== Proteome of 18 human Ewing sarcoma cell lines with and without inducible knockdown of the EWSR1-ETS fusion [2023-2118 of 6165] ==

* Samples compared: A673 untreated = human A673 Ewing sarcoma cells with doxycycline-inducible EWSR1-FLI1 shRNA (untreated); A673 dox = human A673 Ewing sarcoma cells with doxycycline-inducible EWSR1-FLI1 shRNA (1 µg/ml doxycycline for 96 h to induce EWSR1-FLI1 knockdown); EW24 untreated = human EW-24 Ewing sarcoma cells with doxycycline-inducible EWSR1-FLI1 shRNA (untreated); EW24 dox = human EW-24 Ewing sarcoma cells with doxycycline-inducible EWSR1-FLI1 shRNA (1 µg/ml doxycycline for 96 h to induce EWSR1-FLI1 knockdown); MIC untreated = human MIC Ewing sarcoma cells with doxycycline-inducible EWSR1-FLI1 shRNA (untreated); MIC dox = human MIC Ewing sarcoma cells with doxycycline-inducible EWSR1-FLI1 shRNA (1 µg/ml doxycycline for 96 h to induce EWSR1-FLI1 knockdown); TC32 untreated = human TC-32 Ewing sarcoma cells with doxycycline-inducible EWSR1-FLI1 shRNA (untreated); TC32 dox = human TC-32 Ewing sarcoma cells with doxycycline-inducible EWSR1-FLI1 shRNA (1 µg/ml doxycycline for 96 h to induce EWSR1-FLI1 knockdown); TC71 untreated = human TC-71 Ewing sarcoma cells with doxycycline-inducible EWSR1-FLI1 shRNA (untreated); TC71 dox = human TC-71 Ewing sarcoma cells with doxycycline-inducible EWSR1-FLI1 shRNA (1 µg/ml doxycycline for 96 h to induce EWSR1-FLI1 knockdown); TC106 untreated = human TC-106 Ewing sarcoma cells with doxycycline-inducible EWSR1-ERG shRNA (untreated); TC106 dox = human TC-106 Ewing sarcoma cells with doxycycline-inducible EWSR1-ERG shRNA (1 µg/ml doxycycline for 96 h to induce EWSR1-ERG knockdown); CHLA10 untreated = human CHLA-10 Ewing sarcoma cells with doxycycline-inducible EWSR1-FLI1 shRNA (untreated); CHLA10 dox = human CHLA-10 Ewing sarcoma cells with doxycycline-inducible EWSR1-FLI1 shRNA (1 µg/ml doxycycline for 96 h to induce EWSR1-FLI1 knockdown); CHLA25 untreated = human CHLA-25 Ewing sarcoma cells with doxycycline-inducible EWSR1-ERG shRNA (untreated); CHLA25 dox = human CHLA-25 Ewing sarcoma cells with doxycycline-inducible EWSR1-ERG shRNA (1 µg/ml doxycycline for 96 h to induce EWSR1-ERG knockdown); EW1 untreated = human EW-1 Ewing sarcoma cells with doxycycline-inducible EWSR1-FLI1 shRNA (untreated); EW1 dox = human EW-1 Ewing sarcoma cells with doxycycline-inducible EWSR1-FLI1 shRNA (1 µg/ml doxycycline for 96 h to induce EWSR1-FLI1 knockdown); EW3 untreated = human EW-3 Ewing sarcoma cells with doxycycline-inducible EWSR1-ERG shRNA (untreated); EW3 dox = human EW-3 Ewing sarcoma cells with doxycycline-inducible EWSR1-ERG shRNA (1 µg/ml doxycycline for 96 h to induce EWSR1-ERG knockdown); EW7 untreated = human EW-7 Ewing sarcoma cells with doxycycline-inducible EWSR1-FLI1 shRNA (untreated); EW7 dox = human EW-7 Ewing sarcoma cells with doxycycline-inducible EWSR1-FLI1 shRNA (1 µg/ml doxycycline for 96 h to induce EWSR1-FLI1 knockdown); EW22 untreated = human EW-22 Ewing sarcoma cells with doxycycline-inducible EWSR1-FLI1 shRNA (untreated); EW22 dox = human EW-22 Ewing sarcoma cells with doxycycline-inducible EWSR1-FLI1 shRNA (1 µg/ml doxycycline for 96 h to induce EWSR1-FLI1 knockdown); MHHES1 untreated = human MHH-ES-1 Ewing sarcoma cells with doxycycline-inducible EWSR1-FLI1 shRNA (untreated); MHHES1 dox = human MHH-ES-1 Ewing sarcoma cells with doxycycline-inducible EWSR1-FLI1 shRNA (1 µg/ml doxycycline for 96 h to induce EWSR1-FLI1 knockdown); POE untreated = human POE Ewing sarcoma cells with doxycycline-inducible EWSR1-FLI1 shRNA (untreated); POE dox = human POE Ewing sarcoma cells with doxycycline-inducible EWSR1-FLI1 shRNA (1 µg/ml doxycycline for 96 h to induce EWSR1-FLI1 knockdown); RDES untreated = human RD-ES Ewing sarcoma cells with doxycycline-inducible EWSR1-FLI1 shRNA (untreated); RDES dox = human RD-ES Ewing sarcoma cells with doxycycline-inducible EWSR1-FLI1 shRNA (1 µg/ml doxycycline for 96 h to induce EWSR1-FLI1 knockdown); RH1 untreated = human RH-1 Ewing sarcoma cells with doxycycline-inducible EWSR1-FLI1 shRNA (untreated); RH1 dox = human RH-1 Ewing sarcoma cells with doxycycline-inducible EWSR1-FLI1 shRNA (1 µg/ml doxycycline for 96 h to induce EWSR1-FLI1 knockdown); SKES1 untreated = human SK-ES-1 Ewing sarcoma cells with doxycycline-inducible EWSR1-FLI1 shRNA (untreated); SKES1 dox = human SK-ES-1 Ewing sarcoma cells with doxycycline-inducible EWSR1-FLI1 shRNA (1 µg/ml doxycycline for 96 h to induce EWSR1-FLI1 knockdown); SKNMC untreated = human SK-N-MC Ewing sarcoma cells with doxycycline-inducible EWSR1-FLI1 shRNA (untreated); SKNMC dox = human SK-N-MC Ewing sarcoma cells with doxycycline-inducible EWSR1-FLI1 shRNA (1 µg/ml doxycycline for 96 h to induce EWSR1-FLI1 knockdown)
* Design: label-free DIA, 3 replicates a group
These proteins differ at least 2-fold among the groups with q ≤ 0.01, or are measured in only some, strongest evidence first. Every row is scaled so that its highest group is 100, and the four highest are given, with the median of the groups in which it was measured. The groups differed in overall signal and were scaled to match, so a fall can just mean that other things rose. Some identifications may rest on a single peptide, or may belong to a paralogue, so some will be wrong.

Symbol	Protein id	Protein	Levels
AVL9	Q8NBF6	Late secretory pathway protein AVL9 homolog	EW3 dox (100), EW24 untreated (77), EW24 dox (66), EW3 untreated (63), median of 26 (39)
COQ9	O75208	Ubiquinone biosynthesis protein COQ9, mitochondrial	EW1 dox (100), EW1 untreated (88), SKES1 dox (60), SKES1 untreated (52), median of 32 (27)
COX20	Q5RI15	Cytochrome c oxidase assembly protein COX20, mitochondrial	TC32 untreated (100), TC32 dox (92), MHHES1 untreated (84), RDES dox (83), median of 36 (47)
PHIP	Q8WWQ0	PH-interacting protein	MIC untreated (100), MIC dox (90), MHHES1 dox (67), TC71 untreated (67), median of 36 (40)
TMEM33	P57088	Transmembrane protein 33	RDES dox (100), RDES untreated (94), TC106 untreated (76), SKES1 untreated (69), median of 36 (44)
CRTAP	O75718	Cartilage-associated protein	A673 dox (100), EW22 dox (74), RDES dox (73), RDES untreated (62), median of 36 (31)
COX7A2	P14406	Cytochrome c oxidase subunit 7A2, mitochondrial	CHLA10 untreated (100), EW7 dox (94), CHLA10 dox (78), EW7 untreated (71), median of 36 (43)
GNPAT	O15228	Dihydroxyacetone phosphate acyltransferase	TC32 untreated (100), TC32 dox (94), RDES dox (74), RDES untreated (74), median of 36 (30)
ARL6IP5	O75915	PRA1 family protein 3	TC71 dox (100), TC71 untreated (86), TC32 dox (78), RDES dox (78), median of 34 (50)
CNPY3	Q9BT09	Protein canopy homolog 3	POE dox (100), POE untreated (87), TC71 dox (62), TC106 dox (52), median of 36 (30)
MCM7	P33993	DNA replication licensing factor MCM7	MIC untreated (100), MIC dox (92), RH1 untreated (83), A673 untreated (80), median of 36 (58)
TRNT1	Q96Q11	CCA tRNA nucleotidyltransferase 1, mitochondrial	CHLA25 untreated (100), CHLA25 dox (98), MIC dox (96), TC71 untreated (90), median of 36 (60)
GNS	P15586	N-acetylglucosamine-6-sulfatase	EW7 dox (100), EW22 dox (61), EW7 untreated (61), A673 dox (57), median of 36 (33)
TMEM50A	O95807	Transmembrane protein 50A	TC32 dox (100), TC32 untreated (98), EW3 dox (68), CHLA10 untreated (66), median of 22 (23)
PREP	P48147	Prolyl endopeptidase	RDES dox (100), A673 dox (92), MHHES1 dox (83), TC32 dox (68), median of 36 (33)
GTPBP2	Q9BX10	GTP-binding protein 2	CHLA25 untreated (100), SKES1 dox (99), CHLA25 dox (92), SKES1 untreated (85), median of 8 (78)
GCDH	Q92947	Glutaryl-CoA dehydrogenase, mitochondrial	CHLA10 dox (100), CHLA10 untreated (95), SKNMC untreated (75), SKNMC dox (70), median of 36 (36)
PRKRA	O75569	Interferon-inducible double-stranded RNA-dependent protein kinase activator A	A673 dox (100), TC71 dox (88), RDES dox (85), EW1 dox (83), median of 36 (51)
MCM2	P49736	DNA replication licensing factor MCM2	MIC untreated (100), RH1 untreated (97), A673 untreated (96), MIC dox (91), median of 36 (55)
EHMT1	Q9H9B1	Histone-lysine N-methyltransferase EHMT1	POE dox (100), POE untreated (78), A673 untreated (59), EW3 untreated (53), median of 32 (29)
IGBP1	P78318	Immunoglobulin-binding protein 1	CHLA25 untreated (100), SKNMC untreated (90), CHLA25 dox (88), CHLA10 untreated (82), median of 36 (50)
MTERF3	Q96E29	Transcription termination factor 3, mitochondrial	SKES1 untreated (100), SKES1 dox (78), RH1 dox (69), RH1 untreated (65), median of 32 (33)
SPATA20	Q8TB22	Spermatogenesis-associated protein 20	EW7 untreated (100), EW7 dox (89), A673 dox (6), A673 untreated (1)
EBP	Q15125	3-beta-hydroxysteroid-Delta(8),Delta(7)-isomerase	RH1 untreated (100), RH1 dox (92), POE untreated (62), SKNMC untreated (45), median of 36 (24)
MYCBP	Q99417	c-Myc-binding protein	TC106 dox (100), TC106 untreated (78), TC71 dox (63), CHLA25 untreated (61), median of 34 (28)
COMMD8	Q9NX08	COMM domain-containing protein 8	EW24 dox (100), RDES dox (87), TC32 untreated (85), EW24 untreated (84), median of 34 (39)
OSBPL3	Q9H4L5	Oxysterol-binding protein-related protein 3	TC32 dox (100), TC32 untreated (89), EW24 dox (49), EW24 untreated (47), median of 16 (28)
SDE2	Q6IQ49	Splicing regulator SDE2	EW3 dox (100), EW3 untreated (90), MHHES1 untreated (89), TC32 untreated (86), median of 32 (43)
SCARB2	Q14108	Lysosome membrane protein 2	EW7 dox (100), CHLA10 dox (87), EW3 dox (86), CHLA10 untreated (69), median of 36 (40)
BOLA2	Q9H3K6	BolA-like protein 2	RH1 untreated (100), RH1 dox (99), RDES untreated (95), SKNMC untreated (91), median of 36 (47)
KIF1B	O60333	Kinesin-like protein KIF1B	EW7 dox (100), RDES dox (86), A673 dox (77), EW22 dox (73), median of 36 (37)
MRPS24	Q96EL2	Small ribosomal subunit protein uS3m	TC71 dox (100), RH1 dox (99), TC71 untreated (97), RH1 untreated (85), median of 36 (44)
C19orf53	Q9UNZ5	Leydig cell tumor 10 kDa protein homolog	RH1 dox (100), RH1 untreated (96), TC71 untreated (94), EW7 untreated (85), median of 30 (46)
CD9	P21926	CD9 antigen	MHHES1 dox (100), EW7 dox (99), TC32 dox (90), EW7 untreated (80), median of 12 (57)
TMA7	Q9Y2S6	Translation machinery-associated protein 7	TC71 untreated (100), MIC untreated (83), RH1 dox (74), MIC dox (73), median of 34 (35)
GPC6	Q9Y625	Glypican-6	SKNMC dox (100), CHLA25 dox (96), EW22 dox (92), SKNMC untreated (85), median of 20 (42)
SLC7A6	Q92536	Y+L amino acid transporter 2	EW24 untreated (100), SKNMC untreated (93), SKNMC dox (84), EW24 dox (84), median of 30 (39)
ARHGAP12	Q8IWW6	Rho GTPase-activating protein 12	CHLA25 dox (100), CHLA25 untreated (76), EW3 dox (57), EW3 untreated (39), median of 12 (20)
HOOK2	Q96ED9	Protein Hook homolog 2	EW7 dox (100), A673 dox (98), MHHES1 untreated (87), EW7 untreated (86), median of 20 (59)
TMED5	Q9Y3A6	Transmembrane emp24 domain-containing protein 5	CHLA10 dox (100), CHLA10 untreated (93), EW22 dox (80), EW22 untreated (78), median of 36 (54)
ANO6	Q4KMQ2	Anoctamin-6	A673 dox (100), SKNMC untreated (99), SKNMC dox (98), EW22 dox (77), median of 32 (48)
ALG1	Q9BT22	Chitobiosyldiphosphodolichol beta-mannosyltransferase	CHLA25 dox (100), POE untreated (92), POE dox (86), EW24 untreated (84), median of 32 (52)
MORF4L1	Q9UBU8	Mortality factor 4-like protein 1	RH1 untreated (100), RH1 dox (86), TC106 untreated (58), EW7 untreated (57), median of 36 (34)
HLA-A	P04439	HLA class I histocompatibility antigen, A alpha chain	MHHES1 dox (100), MHHES1 untreated (61), CHLA10 untreated (17), EW24 dox (12), median of 8 (11)
MRPL9	Q9BYD2	Large ribosomal subunit protein bL9m	CHLA10 dox (100), EW22 dox (92), EW22 untreated (90), TC32 dox (89), median of 36 (59)
UBE2L3	P68036	Ubiquitin-conjugating enzyme E2 L3	A673 untreated (100), A673 dox (92), CHLA25 untreated (91), EW22 untreated (90), median of 36 (69)
PDIA6	Q15084	Protein disulfide-isomerase A6	EW3 dox (100), MIC untreated (78), A673 dox (74), CHLA25 dox (73), median of 36 (38)
AK1	P00568	Adenylate kinase isoenzyme 1	SKES1 dox (100), SKES1 untreated (80), CHLA10 dox (78), POE dox (76), median of 36 (39)
SNX27	Q96L92	Sorting nexin-27	TC32 dox (100), TC32 untreated (99), EW3 untreated (89), CHLA10 untreated (81), median of 36 (38)
DNAJC19	Q96DA6	Mitochondrial import inner membrane translocase subunit TIM14	EW1 dox (100), SKES1 dox (82), EW1 untreated (70), MHHES1 dox (66), median of 36 (42)
EIF5B	O60841	Eukaryotic translation initiation factor 5B	RH1 dox (100), RH1 untreated (99), MHHES1 untreated (50), SKNMC untreated (49), median of 36 (35)
FZD1	Q9UP38	Frizzled-1	CHLA10 dox (100), EW22 dox (58), CHLA10 untreated (37), EW22 untreated (32), median of 34 (5)
SH3GL3	Q99963	Endophilin-A3	POE untreated (100), POE dox (64), SKNMC untreated (42), A673 untreated (29), median of 14 (14)
PGLS	O95336	6-phosphogluconolactonase	CHLA10 dox (100), CHLA10 untreated (99), EW3 dox (99), EW3 untreated (94), median of 36 (74)
TSPAN5	P62079	Tetraspanin-5	CHLA25 dox (100), EW22 dox (53), TC106 dox (27), CHLA25 untreated (25), median of 30 (5)
KRR1	Q13601	KRR1 small subunit processome component homolog	EW1 untreated (100), POE untreated (91), EW1 dox (91), MHHES1 dox (89), median of 36 (61)
FIS1	Q9Y3D6	Mitochondrial fission 1 protein	EW22 dox (100), CHLA10 dox (97), SKES1 dox (90), EW22 untreated (88), median of 36 (54)
SERPINA5	P05154	Plasma serine protease inhibitor	TC106 dox (100), CHLA25 untreated (100), TC106 untreated (64), EW7 dox (45), median of 36 (20)
DPM1	O60762	Dolichol-phosphate mannosyltransferase subunit 1	EW22 dox (100), EW22 untreated (77), EW7 dox (69), EW7 untreated (64), median of 36 (28)
IRF2BP2	Q7Z5L9	Interferon regulatory factor 2-binding protein 2	CHLA10 untreated (100), EW24 dox (90), EW24 untreated (86), CHLA10 dox (84), median of 30 (44)
DNAJC9	Q8WXX5	DnaJ homolog subfamily C member 9	POE untreated (100), MIC untreated (100), EW7 untreated (93), MIC dox (87), median of 36 (52)
TOLLIP	Q9H0E2	Toll-interacting protein	EW7 dox (100), A673 dox (88), EW7 untreated (78), A673 untreated (61), median of 36 (44)
MCM5	P33992	DNA replication licensing factor MCM5	MIC untreated (100), MIC dox (94), A673 untreated (85), RH1 untreated (82), median of 36 (57)
ZMYM4	Q5VZL5	Zinc finger MYM-type protein 4	EW22 untreated (100), MIC untreated (96), EW22 dox (92), MIC dox (85), median of 30 (52)
TRAPPC13	A5PLN9	Trafficking protein particle complex subunit 13	TC106 dox (100), CHLA25 untreated (80), TC106 untreated (57), CHLA25 dox (50), median of 14 (22)
NUP155	O75694	Nuclear pore complex protein Nup155	EW24 untreated (100), EW24 dox (98), TC106 dox (93), TC106 untreated (91), median of 36 (34)
PDCD5	O14737	Programmed cell death protein 5	RH1 untreated (100), RH1 dox (81), SKNMC untreated (63), SKNMC dox (47), median of 36 (17)
ASH2L	Q9UBL3	Set1/Ash2 histone methyltransferase complex subunit ASH2	CHLA10 dox (100), CHLA10 untreated (87), MIC untreated (84), MIC dox (80), median of 36 (52)
IDH1	O75874	Isocitrate dehydrogenase [NADP] cytoplasmic	RDES dox (100), MHHES1 dox (67), TC32 dox (63), TC32 untreated (59), median of 36 (43)
ANK3	Q12955	Ankyrin-3	TC106 dox (100), EW7 dox (71), CHLA25 untreated (46), EW3 dox (38), median of 36 (21)
TUBG1	P23258	Tubulin gamma-1 chain	RH1 dox (100), RH1 untreated (98), POE untreated (97), SKNMC dox (96), median of 36 (58)
RPP40	O75818	Ribonuclease P protein subunit p40	SKNMC untreated (100), SKNMC dox (89), CHLA10 untreated (69), CHLA10 dox (59), median of 36 (37)
ALG6	Q9Y672	Dolichyl pyrophosphate Man9GlcNAc2 alpha-1,3-glucosyltransferase	SKES1 untreated (100), RH1 untreated (96), SKES1 dox (86), POE untreated (85), median of 36 (55)
PDIA4	P13667	Protein disulfide-isomerase A4	A673 dox (100), CHLA25 untreated (93), EW24 dox (91), EW24 untreated (91), median of 36 (53)
SPAST	Q9UBP0	Spastin	POE untreated (100), EW7 untreated (73), A673 dox (63), SKES1 untreated (61), median of 22 (41)
ADSS2	P30520	Adenylosuccinate synthetase isozyme 2	TC32 untreated (100), EW7 untreated (89), RDES dox (88), TC32 dox (85), median of 36 (48)
PRKD1	Q15139	Serine/threonine-protein kinase D1	A673 dox (100), A673 untreated (99), RDES untreated (97), RDES dox (73), median of 16 (11)
GSS	P48637	Glutathione synthetase	A673 dox (100), CHLA25 dox (91), A673 untreated (89), CHLA25 untreated (86), median of 36 (41)
GDI1	P31150	Rab GDP dissociation inhibitor alpha	CHLA25 dox (100), CHLA25 untreated (95), CHLA10 untreated (91), CHLA10 dox (89), median of 36 (36)
NECAP2	Q9NVZ3	Adaptin ear-binding coat-associated protein 2	EW22 dox (100), RDES dox (83), EW7 dox (81), EW22 untreated (79), median of 36 (49)
SERPINE1	P05121	Plasminogen activator inhibitor 1	EW3 untreated (100), EW24 dox (98), EW3 dox (97), EW22 dox (92), median of 34 (71)
DNAJC7	Q99615	DnaJ homolog subfamily C member 7	RH1 untreated (100), SKNMC untreated (94), RH1 dox (93), POE untreated (79), median of 36 (46)
NUP214	P35658	Nuclear pore complex protein Nup214	SKES1 untreated (100), SKES1 dox (84), EW1 untreated (81), TC71 untreated (75), median of 36 (46)
PGM1	P36871	Phosphoglucomutase-1	CHLA25 dox (100), RH1 dox (81), EW7 dox (80), MHHES1 dox (74), median of 36 (48)
TRMT1L	Q7Z2T5	tRNA (guanine(27)-N(2))-dimethyltransferase	TC32 untreated (100), TC32 dox (83), EW22 dox (80), EW22 untreated (77), median of 36 (48)
SEZ6L2	Q6UXD5	Seizure 6-like protein 2	CHLA25 dox (100), CHLA25 untreated (81), A673 dox (31), TC106 untreated (28), median of 18 (17)
NUCKS1	Q9H1E3	Nuclear ubiquitous casein and cyclin-dependent kinase substrate 1	CHLA10 dox (100), CHLA10 untreated (98), MHHES1 untreated (95), EW24 untreated (94), median of 36 (45)
PODXL	O00592	Podocalyxin	SKNMC untreated (100), SKNMC dox (90), EW22 dox (52), EW22 untreated (42), median of 22 (8)
HSD17B8	Q92506	(3R)-3-hydroxyacyl-CoA dehydrogenase	EW7 dox (100), TC71 dox (72), SKNMC dox (68), EW7 untreated (60), median of 14 (32)
ADSL	P30566	Adenylosuccinate lyase	CHLA25 untreated (100), CHLA25 dox (98), RDES untreated (83), RDES dox (78), median of 36 (48)
ARMC6	Q6NXE6	Armadillo repeat-containing protein 6	SKNMC untreated (100), SKES1 untreated (76), SKNMC dox (69), CHLA10 untreated (69), median of 36 (41)
GOLGA7	Q7Z5G4	Golgin subfamily A member 7	A673 dox (100), A673 untreated (98), EW3 dox (88), EW3 untreated (78), median of 34 (46)
HNRNPUL2	Q1KMD3	Heterogeneous nuclear ribonucleoprotein U-like protein 2	A673 untreated (100), A673 dox (99), RDES dox (75), TC71 dox (72), median of 36 (51)
BARD1	Q99728	BRCA1-associated RING domain protein 1	SKNMC untreated (100), SKNMC dox (94), MHHES1 dox (89), SKES1 dox (83), median of 36 (50)
WASHC3	Q9Y3C0	WASH complex subunit 3	CHLA10 untreated (100), CHLA10 dox (88), SKES1 dox (12), SKES1 untreated (12), median of 20 (8)
ZNF787	Q6DD87	Zinc finger protein 787	TC71 untreated (100), RDES untreated (81), TC71 dox (72), RDES dox (62), median of 12 (12)